Title: Rice leaf proteome over the first 12 hours of root-applied salt stress

Two-week-old rice plants grown hydroponically had 150 mM sodium chloride added to their root solution. Leaves were then sampled before treatment and at 1, 3, 6 and 12 hours. Salt first imposes osmotic stress, which triggers abscisic acid (ABA) signalling and dehydration-protective responses, and sodium accumulating in shoots later adds ionic toxicity. The study places this response in the context of hydrogen sulfide signalling and protein persulfidation, but these measurements are total protein abundance.

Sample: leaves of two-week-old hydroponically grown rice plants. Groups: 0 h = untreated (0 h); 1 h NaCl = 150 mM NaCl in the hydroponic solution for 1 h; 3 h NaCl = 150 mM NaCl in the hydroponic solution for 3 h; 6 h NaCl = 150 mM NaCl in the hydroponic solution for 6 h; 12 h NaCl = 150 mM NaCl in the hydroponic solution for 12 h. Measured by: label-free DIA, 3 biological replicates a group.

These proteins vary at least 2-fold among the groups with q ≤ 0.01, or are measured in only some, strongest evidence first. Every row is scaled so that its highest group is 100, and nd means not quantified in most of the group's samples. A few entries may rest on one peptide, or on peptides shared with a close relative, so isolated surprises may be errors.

• LEA14 Late embryogenesis abundant protein 14  0 h = 4, 1 h NaCl = 6, 3 h NaCl = 10, 6 h NaCl = 37, 12 h NaCl = 100
• RAB21 Water stress-inducible protein Rab21  0 h = 6, 1 h NaCl = 8, 3 h NaCl = 8, 6 h NaCl = 16, 12 h NaCl = 100
• HSP17.9A 17.9 kDa class I heat shock protein  0 h = 17, 1 h NaCl = 23, 3 h NaCl = 17, 6 h NaCl = 12, 12 h NaCl = 100
• OsJ_32091 Uncharacterized protein  0 h = 14, 1 h NaCl = 21, 3 h NaCl = 19, 6 h NaCl = 34, 12 h NaCl = 100
• NAC002 NAC domain-containing protein 2  0 h = 11, 1 h NaCl = 74, 3 h NaCl = 97, 6 h NaCl = 100, 12 h NaCl = 83
• OsJ_10624 Hexosyltransferase  0 h = 8, 1 h NaCl = 7, 3 h NaCl = 55, 6 h NaCl = 100, 12 h NaCl = 17
• OJ1165_F02.103 Hexosyltransferase  0 h = 11, 1 h NaCl = 12, 3 h NaCl = 58, 6 h NaCl = 100, 12 h NaCl = 42
• Os03g0351300 Beta-amylase  0 h = 17, 1 h NaCl = 21, 3 h NaCl = 49, 6 h NaCl = 64, 12 h NaCl = 100
• Os03g0589100 Os03g0589100 protein  0 h = 5, 1 h NaCl = 66, 3 h NaCl = 79, 6 h NaCl = 100, 12 h NaCl = 44
• CESA4 Cellulose synthase A catalytic subunit 4 [UDP-forming]  0 h = 100, 1 h NaCl = 62, 3 h NaCl = 47, 6 h NaCl = 50, 12 h NaCl = 9
• DAD1 Dolichyl-diphosphooligosaccharide--protein glycosyltransferase subunit DAD1  0 h = 11, 1 h NaCl = 59, 3 h NaCl = 85, 6 h NaCl = 100, 12 h NaCl = 30
• Os05g0101400 Os05g0101400 protein  0 h = 11, 1 h NaCl = 84, 3 h NaCl = 78, 6 h NaCl = 100, 12 h NaCl = 55
• OJ1123_B01.110 Os07g0418700 protein  0 h = 23, 1 h NaCl = 23, 3 h NaCl = 22, 6 h NaCl = 30, 12 h NaCl = 100
• Os04g0683700 4-coumarate--CoA ligase  0 h = 30, 1 h NaCl = 42, 3 h NaCl = 45, 6 h NaCl = 53, 12 h NaCl = 100
• Os10g0517500 Gamma-lyase  0 h = 27, 1 h NaCl = 29, 3 h NaCl = 33, 6 h NaCl = 50, 12 h NaCl = 100
• Os02g0258800 Os02g0258800 protein  0 h = 32, 1 h NaCl = 36, 3 h NaCl = 25, 6 h NaCl = 32, 12 h NaCl = 100
• OSJNBa0027P10.19 Beta-amylase  0 h = nd, 1 h NaCl = 22, 3 h NaCl = 62, 6 h NaCl = 100, 12 h NaCl = 38
• Os04g0244800 OSJNBa0091C12.3 protein  0 h = 31, 1 h NaCl = 29, 3 h NaCl = 68, 6 h NaCl = 100, 12 h NaCl = 84
• OsJ_27480 NAD-dependent epimerase/dehydratase domain-containing protein  0 h = 100, 1 h NaCl = 49, 3 h NaCl = 50, 6 h NaCl = 45, 12 h NaCl = 25
• Os06g0697000 Xyloglucan endotransglucosylase/hydrolase  0 h = 24, 1 h NaCl = 35, 3 h NaCl = 34, 6 h NaCl = 51, 12 h NaCl = 100
• MFT1 Protein MOTHER of FT and TFL1 homolog 1  0 h = 30, 1 h NaCl = 53, 3 h NaCl = 50, 6 h NaCl = 58, 12 h NaCl = 100
• UGE-1 UDP-glucose 4-epimerase 1  0 h = 24, 1 h NaCl = 39, 3 h NaCl = 78, 6 h NaCl = 100, 12 h NaCl = 94
• RFS Galactinol--sucrose galactosyltransferase  0 h = 46, 1 h NaCl = 39, 3 h NaCl = 65, 6 h NaCl = 100, 12 h NaCl = 98
• OsJ_26407 Cysteine-rich transmembrane CYSTM domain-containing protein  0 h = 29, 1 h NaCl = 34, 3 h NaCl = 40, 6 h NaCl = 50, 12 h NaCl = 100
• FOR1 Polygalacturonase inhibitor 1  0 h = 34, 1 h NaCl = 35, 3 h NaCl = 39, 6 h NaCl = 51, 12 h NaCl = 100
• LOC_Os12g29400 ABA-responsive protein, putative, expressed  0 h = 41, 1 h NaCl = 44, 3 h NaCl = 46, 6 h NaCl = 54, 12 h NaCl = 100
• Os07g0680000 Os07g0680000 protein  0 h = nd, 1 h NaCl = 41, 3 h NaCl = nd, 6 h NaCl = 81, 12 h NaCl = 100
• OJ1123_B01.104 Os07g0418600 protein  0 h = 46, 1 h NaCl = 44, 3 h NaCl = 36, 6 h NaCl = 33, 12 h NaCl = 100
• CYP93G1 Cytochrome P450 93G1  0 h = 100, 1 h NaCl = 66, 3 h NaCl = 56, 6 h NaCl = 63, 12 h NaCl = 35
• P0683B11.20-1 Choline kinase CK2  0 h = 42, 1 h NaCl = 55, 3 h NaCl = 100, 6 h NaCl = 86, 12 h NaCl = 73
• PAO3 Polyamine oxidase 3  0 h = 43, 1 h NaCl = 60, 3 h NaCl = 71, 6 h NaCl = 85, 12 h NaCl = 100
• RINO1 Inositol-3-phosphate synthase 1  0 h = 42, 1 h NaCl = 55, 3 h NaCl = 53, 6 h NaCl = 64, 12 h NaCl = 100
• Os03g0235000 Peroxidase  0 h = 57, 1 h NaCl = 49, 3 h NaCl = 45, 6 h NaCl = 47, 12 h NaCl = 100

Most rows that change rise late, peaking at 12 hours, and many are classic dehydration and ABA-response proteins: LEA14, the dehydrin Rab21, a class I small heat shock protein, an ABA-responsive protein and a CYSTM-domain protein. A carbohydrate shift is also visible: raffinose synthase and beta-amylases rise from about 3–6 hours, in line with the build-up of compatible solutes. The NAC002 transcription factor responds early, already well up at 1 hour, while the secondary-wall cellulose synthase CESA4 falls.